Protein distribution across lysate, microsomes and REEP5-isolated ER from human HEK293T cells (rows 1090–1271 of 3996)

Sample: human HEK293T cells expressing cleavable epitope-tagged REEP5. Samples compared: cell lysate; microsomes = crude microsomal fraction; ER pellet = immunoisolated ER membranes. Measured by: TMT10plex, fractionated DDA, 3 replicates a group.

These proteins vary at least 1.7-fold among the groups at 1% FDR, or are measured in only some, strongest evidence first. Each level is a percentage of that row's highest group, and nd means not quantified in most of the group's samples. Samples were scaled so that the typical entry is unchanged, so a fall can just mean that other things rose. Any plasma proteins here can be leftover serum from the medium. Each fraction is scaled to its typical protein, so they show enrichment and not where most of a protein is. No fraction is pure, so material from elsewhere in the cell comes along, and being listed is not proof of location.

  STRN4, Striatin-4  cell lysate = 24, microsomes = 30, ER pellet = 100
  ADCY3, Adenylate cyclase type 3  cell lysate = 19, microsomes = 31, ER pellet = 100
  HDHD5, Haloacid dehalogenase-like hydrolase domain-containing 5  cell lysate = 100, microsomes = 24, ER pellet = 8
  DCBLD1, Discoidin, CUB and LCCL domain-containing protein 1  cell lysate = 23, microsomes = 51, ER pellet = 100
  RPS9, Small ribosomal subunit protein uS4  cell lysate = 24, microsomes = 100, ER pellet = 14
  MAPK12, Mitogen-activated protein kinase 12  cell lysate = 100, microsomes = 67, ER pellet = 23
  HEXA, Beta-hexosaminidase subunit alpha  cell lysate = 23, microsomes = 35, ER pellet = 100
  LONP2, Lon protease homolog 2, peroxisomal  cell lysate = 17, microsomes = 43, ER pellet = 100
  E2F3, Transcription factor E2F3  cell lysate = 20, microsomes = 28, ER pellet = 100
  NPDC1, Neural proliferation differentiation and control protein 1  cell lysate = 18, microsomes = 25, ER pellet = 100
  NUCB2, Nucleobindin-2  cell lysate = 16, microsomes = 53, ER pellet = 100
  B4GALT5, Beta-1,4-galactosyltransferase 5  cell lysate = 23, microsomes = 57, ER pellet = 100
  CPSF2, Cleavage and polyadenylation specificity factor subunit 2  cell lysate = 23, microsomes = 26, ER pellet = 100
  COTL1, Coactosin-like protein  cell lysate = 100, microsomes = 62, ER pellet = 23
  MTPN, Myotrophin  cell lysate = 100, microsomes = 41, ER pellet = 21
  ATP7A, Copper-transporting ATPase 1  cell lysate = 18, microsomes = 53, ER pellet = 100
  PIGC, Phosphatidylinositol N-acetylglucosaminyltransferase subunit C  cell lysate = 27, microsomes = 26, ER pellet = 100
  PECR, Peroxisomal trans-2-enoyl-CoA reductase  cell lysate = 18, microsomes = 43, ER pellet = 100
  GAA, Lysosomal alpha-glucosidase  cell lysate = 24, microsomes = 33, ER pellet = 100
  ANTXR1, Anthrax toxin receptor 1  cell lysate = 19, microsomes = 51, ER pellet = 100
  CDK6, Cyclin-dependent kinase 6  cell lysate = 100, microsomes = 55, ER pellet = 22
  B3GAT3, Galactosylgalactosylxylosylprotein 3-beta-glucuronosyltransferase 3  cell lysate = 25, microsomes = 68, ER pellet = 100
  DDX47, Probable ATP-dependent RNA helicase DDX47  cell lysate = 18, microsomes = 33, ER pellet = 100
  TPCN1, Two pore channel protein 1  cell lysate = 19, microsomes = 40, ER pellet = 100
  CC2D2A, Coiled-coil and C2 domain-containing protein 2A  cell lysate = 22, microsomes = 33, ER pellet = 100
  RPL18A, Large ribosomal subunit protein eL20  cell lysate = 18, microsomes = 100, ER pellet = 14
  USP40, Ubiquitin carboxyl-terminal hydrolase 40  cell lysate = 19, microsomes = 19, ER pellet = 100
  OTUB2, Ubiquitin thioesterase OTUB2  cell lysate = 15, microsomes = 14, ER pellet = 100
  RPL36, Large ribosomal subunit protein eL36  cell lysate = 14, microsomes = 100, ER pellet = 16
  TBRG4, FAST kinase domain-containing protein 4  cell lysate = 100, microsomes = 26, ER pellet = 17
  PI4K2B, Phosphatidylinositol 4-kinase type 2-beta  cell lysate = 24, microsomes = 74, ER pellet = 100
  RPL8, Large ribosomal subunit protein uL2  cell lysate = 18, microsomes = 100, ER pellet = 13
  RTTN, Rotatin  cell lysate = 20, microsomes = 100, ER pellet = 14
  GET3, ATPase GET3  cell lysate = 20, microsomes = 49, ER pellet = 100
  SLC12A4, Solute carrier family 12 member 4  cell lysate = 18, microsomes = 50, ER pellet = 100
  TWF2, Twinfilin-2  cell lysate = 100, microsomes = 74, ER pellet = 23
  PPIA, Peptidyl-prolyl cis-trans isomerase A  cell lysate = 100, microsomes = 73, ER pellet = 22
  PPCS, Phosphopantothenate--cysteine ligase  cell lysate = 100, microsomes = 56, ER pellet = 23
  PLBD2, Putative phospholipase B-like 2  cell lysate = 20, microsomes = 35, ER pellet = 100
  ORC3, Origin recognition complex subunit 3  cell lysate = 100, microsomes = 62, ER pellet = 23
  SPRY1, Protein sprouty homolog 1  cell lysate = 19, microsomes = 100, ER pellet = 56
  RNH1, Ribonuclease inhibitor  cell lysate = 24, microsomes = 23, ER pellet = 100
  HSPE1, 10 kDa heat shock protein, mitochondrial  cell lysate = 100, microsomes = 20, ER pellet = 15
  TGFB1, Transforming growth factor beta-1 proprotein  cell lysate = 19, microsomes = 43, ER pellet = 100
  RELT, Tumor necrosis factor receptor superfamily member 19L  cell lysate = 19, microsomes = 43, ER pellet = 100
  HABP4, Intracellular hyaluronan-binding protein 4  cell lysate = 25, microsomes = 100, ER pellet = 15
  COLGALT2, Procollagen galactosyltransferase 2  cell lysate = 21, microsomes = 33, ER pellet = 100
  TBC1D22A, TBC1 domain family member 22A  cell lysate = 23, microsomes = 29, ER pellet = 100
  ADK, Adenosine kinase  cell lysate = 100, microsomes = 74, ER pellet = 24
  OSGEP, tRNA N6-adenosine threonylcarbamoyltransferase  cell lysate = 100, microsomes = 72, ER pellet = 22
  LNPEP, Leucyl-cystinyl aminopeptidase  cell lysate = 23, microsomes = 81, ER pellet = 100
  BTN2A1, Butyrophilin subfamily 2 member A1  cell lysate = 16, microsomes = 28, ER pellet = 100
  TAF15, TATA-binding protein-associated factor 2N  cell lysate = 100, microsomes = 75, ER pellet = 21
  AP1AR, AP-1 complex-associated regulatory protein  cell lysate = 22, microsomes = 100, ER pellet = 54
  SPRYD7, SPRY domain-containing protein 7  cell lysate = 20, microsomes = 92, ER pellet = 100
  PABPC1L, Polyadenylate-binding protein 1-like  cell lysate = 23, microsomes = 100, ER pellet = 19
  MFGE8, Lactadherin  cell lysate = 26, microsomes = 44, ER pellet = 100
  PBK, Lymphokine-activated killer T-cell-originated protein kinase  cell lysate = 26, microsomes = 24, ER pellet = 100
  COL6A2, Collagen alpha-2(VI) chain  cell lysate = 21, microsomes = 30, ER pellet = 100
  RPL29, Large ribosomal subunit protein eL29  cell lysate = 11, microsomes = 100, ER pellet = 21
  CPD, Carboxypeptidase D  cell lysate = 23, microsomes = 63, ER pellet = 100
  EHHADH, Peroxisomal bifunctional enzyme  cell lysate = 19, microsomes = 45, ER pellet = 100
  ACAD8, Isobutyryl-CoA dehydrogenase, mitochondrial  cell lysate = 100, microsomes = 27, ER pellet = 18
  SMIM19, Small integral membrane protein 19  cell lysate = 19, microsomes = 27, ER pellet = 100
  RSRC1, Serine/Arginine-related protein 53  cell lysate = 100, microsomes = 67, ER pellet = 25
  STRIP2, Striatin-interacting protein 2  cell lysate = 24, microsomes = 33, ER pellet = 100
  SLC1A3, Excitatory amino acid transporter 1  cell lysate = 23, microsomes = 58, ER pellet = 100
  PLXNA3, Plexin-A3  cell lysate = 17, microsomes = 34, ER pellet = 100
  SLC6A9, Sodium- and chloride-dependent glycine transporter 1  cell lysate = 16, microsomes = 32, ER pellet = 100
  GNS, N-acetylglucosamine-6-sulfatase  cell lysate = 22, microsomes = 33, ER pellet = 100
  BMPR2, Bone morphogenetic protein receptor type-2  cell lysate = 22, microsomes = 44, ER pellet = 100
  ARHGEF7, Rho guanine nucleotide exchange factor 7  cell lysate = 100, microsomes = 80, ER pellet = 22
  CHN1, N-chimaerin  cell lysate = 19, microsomes = 33, ER pellet = 100
  ITPR2, Inositol 1,4,5-trisphosphate-gated calcium channel ITPR2  cell lysate = 14, microsomes = 100, ER pellet = 73
  SH3GL1, Endophilin-A2  cell lysate = 100, microsomes = 46, ER pellet = 22
  RPL23A, Large ribosomal subunit protein uL23  cell lysate = 13, microsomes = 100, ER pellet = 27
  DHCR7, 7-dehydrocholesterol reductase  cell lysate = 19, microsomes = 70, ER pellet = 100
  NUP35, Nucleoporin NUP35  cell lysate = 16, microsomes = 47, ER pellet = 100
  ROR1, Inactive tyrosine-protein kinase transmembrane receptor ROR1  cell lysate = 17, microsomes = 54, ER pellet = 100
  FTH1, Ferritin heavy chain  cell lysate = 21, microsomes = 98, ER pellet = 100
  HSP90AA1, Heat shock protein HSP 90-alpha  cell lysate = 100, microsomes = 48, ER pellet = 24
  ZNF771, Zinc finger protein 771  cell lysate = 18, microsomes = 53, ER pellet = 100
  ACAT1, Acetyl-CoA acetyltransferase, mitochondrial  cell lysate = 100, microsomes = 29, ER pellet = 18
  SLC12A7, Solute carrier family 12 member 7  cell lysate = 19, microsomes = 52, ER pellet = 100
  SRSF6, Serine/arginine-rich splicing factor 6  cell lysate = 26, microsomes = 100, ER pellet = 15
  AREL1, Apoptosis-resistant E3 ubiquitin protein ligase 1  cell lysate = 15, microsomes = 37, ER pellet = 100
  GYG1, Glycogenin-1  cell lysate = 22, microsomes = 100, ER pellet = 56
  PCDHGA11, Protocadherin gamma-A11  cell lysate = 20, microsomes = 33, ER pellet = 100
  TRAM2, Translocating chain-associated membrane protein 2  cell lysate = 20, microsomes = 39, ER pellet = 100
  USE1, Vesicle transport protein USE1  cell lysate = 24, microsomes = 27, ER pellet = 100
  NUDT19, Acyl-coenzyme A diphosphatase NUDT19  cell lysate = 16, microsomes = 27, ER pellet = 100
  BLTP3B, Bridge-like lipid transfer protein family member 3B  cell lysate = 31, microsomes = 22, ER pellet = 100
  NBR1, Next to BRCA1 gene 1 protein  cell lysate = 21, microsomes = 46, ER pellet = 100
  ZNF48, Zinc finger protein 48  cell lysate = 19, microsomes = 35, ER pellet = 100
  SLC25A17, Peroxisomal membrane protein PMP34  cell lysate = 21, microsomes = 41, ER pellet = 100
  GJA1, Gap junction alpha-1 protein  cell lysate = 18, microsomes = 43, ER pellet = 100
  PGD, 6-phosphogluconate dehydrogenase, decarboxylating  cell lysate = 100, microsomes = 72, ER pellet = 23
  CHLSN, Protein cholesin  cell lysate = 12, microsomes = 100, ER pellet = 10
  CLCN4, H(+)/Cl(-) exchange transporter 4  cell lysate = 21, microsomes = 86, ER pellet = 100
  PIP4P1, Type 1 phosphatidylinositol 4,5-bisphosphate 4-phosphatase  cell lysate = 24, microsomes = 59, ER pellet = 100
  CAT, Catalase  cell lysate = 20, microsomes = 44, ER pellet = 100
  RPL13, Large ribosomal subunit protein eL13  cell lysate = 15, microsomes = 100, ER pellet = 36
  WWP2, NEDD4-like E3 ubiquitin-protein ligase WWP2  cell lysate = 28, microsomes = 52, ER pellet = 100
  P3H4, Endoplasmic reticulum protein SC65  cell lysate = 19, microsomes = 22, ER pellet = 100
  VTI1B, Vesicle transport through interaction with t-SNAREs homolog 1B  cell lysate = 24, microsomes = 77, ER pellet = 100
  SCAP, Sterol regulatory element-binding protein cleavage-activating protein  cell lysate = 28, microsomes = 33, ER pellet = 100
  USP15, Ubiquitin carboxyl-terminal hydrolase 15  cell lysate = 100, microsomes = 57, ER pellet = 22
  EXOC6, Exocyst complex component 6  cell lysate = 22, microsomes = 30, ER pellet = 100
  PPP3CB, Serine/threonine-protein phosphatase 2B catalytic subunit beta isoform  cell lysate = 100, microsomes = 70, ER pellet = 27
  TMEM59, Transmembrane protein 59  cell lysate = 22, microsomes = 45, ER pellet = 100
  ITPR3, Inositol 1,4,5-trisphosphate-gated calcium channel ITPR3  cell lysate = 11, microsomes = 100, ER pellet = 32
  ERCC1, DNA excision repair protein ERCC-1  cell lysate = 100, microsomes = 64, ER pellet = 28
  C12orf57, Protein C10  cell lysate = 100, microsomes = 45, ER pellet = 23
  IMPDH2, Inosine-5'-monophosphate dehydrogenase 2  cell lysate = 24, microsomes = 100, ER pellet = 28
  ITPR1, Inositol 1,4,5-trisphosphate-gated calcium channel ITPR1  cell lysate = 13, microsomes = 100, ER pellet = 45
  SLC20A2, Sodium-dependent phosphate transporter 2  cell lysate = 18, microsomes = 48, ER pellet = 100
  SLC39A10, Zinc transporter ZIP10  cell lysate = 20, microsomes = 43, ER pellet = 100
  METTL14, N(6)-adenosine-methyltransferase non-catalytic subunit METTL14  cell lysate = 100, microsomes = 54, ER pellet = 26
  SLC4A2, Anion exchange protein 2  cell lysate = 22, microsomes = 42, ER pellet = 100
  CAMKV, CaM kinase-like vesicle-associated protein  cell lysate = 69, microsomes = 100, ER pellet = 22
  ETHE1, Persulfide dioxygenase ETHE1, mitochondrial  cell lysate = 32, microsomes = 20, ER pellet = 100
  PLA2G15, Lysosomal phospholipase A and acyltransferase  cell lysate = 23, microsomes = 36, ER pellet = 100
  MACROH2A2, Core histone macro-H2A.2  cell lysate = 22, microsomes = 34, ER pellet = 100
  SMIM12, Small integral membrane protein 12  cell lysate = 28, microsomes = 22, ER pellet = 100
  SLCO4A1, Solute carrier organic anion transporter family member 4A1  cell lysate = 23, microsomes = 52, ER pellet = 100
  BORCS5, BLOC-1-related complex subunit 5  cell lysate = 27, microsomes = 51, ER pellet = 100
  ABCB1, ATP-dependent translocase ABCB1  cell lysate = 14, microsomes = 49, ER pellet = 100
  SMOC1, SPARC-related modular calcium-binding protein 1  cell lysate = 23, microsomes = 34, ER pellet = 100
  SPDL1, Protein Spindly  cell lysate = 27, microsomes = 30, ER pellet = 100
  SLC39A6, Zinc transporter ZIP6  cell lysate = 18, microsomes = 50, ER pellet = 100
  GALNT7, N-acetylgalactosaminyltransferase 7  cell lysate = 23, microsomes = 32, ER pellet = 100
  PDXP, Chronophin  cell lysate = 100, microsomes = 55, ER pellet = 24
  MUS81, Structure-specific endonuclease subunit MUS81  cell lysate = 21, microsomes = 43, ER pellet = 100
  SCAMP1, Secretory carrier-associated membrane protein 1  cell lysate = 22, microsomes = 85, ER pellet = 100
  XRCC4, DNA repair protein XRCC4  cell lysate = 100, microsomes = 53, ER pellet = 23
  NLGN1, Neuroligin-1  cell lysate = 24, microsomes = 64, ER pellet = 100
  FLAD1, FAD synthase  cell lysate = 26, microsomes = 25, ER pellet = 100
  PLEKHG3, Pleckstrin homology domain-containing family G member 3  cell lysate = 20, microsomes = 72, ER pellet = 100
  EPHB4, Ephrin type-B receptor 4  cell lysate = 18, microsomes = 42, ER pellet = 100
  DCTN5, Dynactin subunit 5  cell lysate = 13, microsomes = 24, ER pellet = 100
  GPC1, Glypican-1  cell lysate = 24, microsomes = 47, ER pellet = 100
  CUX1, Homeobox protein cut-like 1  cell lysate = 24, microsomes = 34, ER pellet = 100
  SVIL, Supervillin  cell lysate = 23, microsomes = 100, ER pellet = 31
  KCNQ5, Potassium voltage-gated channel subfamily KQT member 5  cell lysate = 27, microsomes = 39, ER pellet = 100
  DNAJC30, DnaJ homolog subfamily C member 30, mitochondrial  cell lysate = 25, microsomes = 18, ER pellet = 100
  SLC12A2, Solute carrier family 12 member 2  cell lysate = 14, microsomes = 34, ER pellet = 100
  EEF1A1P5, Putative elongation factor 1-alpha-like 3  cell lysate = 100, microsomes = 90, ER pellet = 27
  POTEI, POTE ankyrin domain family member I  cell lysate = 43, microsomes = 100, ER pellet = 13
  NAPA, Alpha-soluble NSF attachment protein  cell lysate = 27, microsomes = 77, ER pellet = 100
  HEXB, Beta-hexosaminidase subunit beta  cell lysate = 23, microsomes = 41, ER pellet = 100
  PPP3CC, Serine/threonine-protein phosphatase 2B catalytic subunit gamma isoform  cell lysate = 100, microsomes = 89, ER pellet = 30
  PRKD2, Serine/threonine-protein kinase D2  cell lysate = 28, microsomes = 51, ER pellet = 100
  M6PR, Cation-dependent mannose-6-phosphate receptor  cell lysate = 22, microsomes = 67, ER pellet = 100
  EXOSC8, Exosome complex component RRP43  cell lysate = 93, microsomes = 100, ER pellet = 24
  ADGRV1, Adhesion G-protein coupled receptor V1  cell lysate = 100, microsomes = 32, ER pellet = 20
  DBR1, Lariat debranching enzyme  cell lysate = 100, microsomes = 60, ER pellet = 23
  MIGA1, Mitoguardin 1  cell lysate = 22, microsomes = 20, ER pellet = 100
  PAXBP1, PAX3- and PAX7-binding protein 1  cell lysate = 100, microsomes = 72, ER pellet = 24
  FDX1, Adrenodoxin, mitochondrial  cell lysate = 100, microsomes = 32, ER pellet = 18
  TSPAN6, Tetraspanin-6  cell lysate = 23, microsomes = 47, ER pellet = 100
  MRRF, Ribosome-recycling factor, mitochondrial  cell lysate = 100, microsomes = 29, ER pellet = 21
  TXN, Thioredoxin  cell lysate = 100, microsomes = 58, ER pellet = 27
  ARL1, ADP-ribosylation factor-like protein 1  cell lysate = 23, microsomes = 41, ER pellet = 100
  TMEM106B, Transmembrane protein 106B  cell lysate = 26, microsomes = 49, ER pellet = 100
  UBE2L3, Ubiquitin-conjugating enzyme E2 L3  cell lysate = 88, microsomes = 100, ER pellet = 28
  NBN, Nibrin  cell lysate = 100, microsomes = 65, ER pellet = 25
  ZNF267, Zinc finger protein 267  cell lysate = 21, microsomes = 50, ER pellet = 100
  RBMX, RNA-binding motif protein, X chromosome  cell lysate = 12, microsomes = 100, ER pellet = 15
  MFSD4B, Sodium-dependent glucose transporter 1  cell lysate = 21, microsomes = 82, ER pellet = 100
  HSPG2, Basement membrane-specific heparan sulfate proteoglycan core protein  cell lysate = 20, microsomes = 40, ER pellet = 100
  ATP13A3, Polyamine-transporting ATPase 13A3  cell lysate = 22, microsomes = 63, ER pellet = 100
  IGF1R, Insulin-like growth factor 1 receptor  cell lysate = 23, microsomes = 46, ER pellet = 100
  PPM1B, Protein phosphatase 1B  cell lysate = 100, microsomes = 57, ER pellet = 27
  MGME1, Mitochondrial genome maintenance exonuclease 1  cell lysate = 100, microsomes = 26, ER pellet = 18
  PLXNA1, Plexin-A1  cell lysate = 18, microsomes = 40, ER pellet = 100
  PLEKHG1, Pleckstrin homology domain-containing family G member 1  cell lysate = 27, microsomes = 77, ER pellet = 100
  FAM114A2, Protein FAM114A2  cell lysate = 23, microsomes = 100, ER pellet = 85
  CYB5R1, NADH-cytochrome b5 reductase 1  cell lysate = 21, microsomes = 22, ER pellet = 100
  RPL21, Large ribosomal subunit protein eL21  cell lysate = 15, microsomes = 100, ER pellet = 23
  ENO1, Alpha-enolase  cell lysate = 100, microsomes = 85, ER pellet = 27
  PABPC1L2A, Polyadenylate-binding protein 1-like 2  cell lysate = 23, microsomes = 100, ER pellet = 21
  CCT6B, T-complex protein 1 subunit zeta-2  cell lysate = 64, microsomes = 100, ER pellet = 21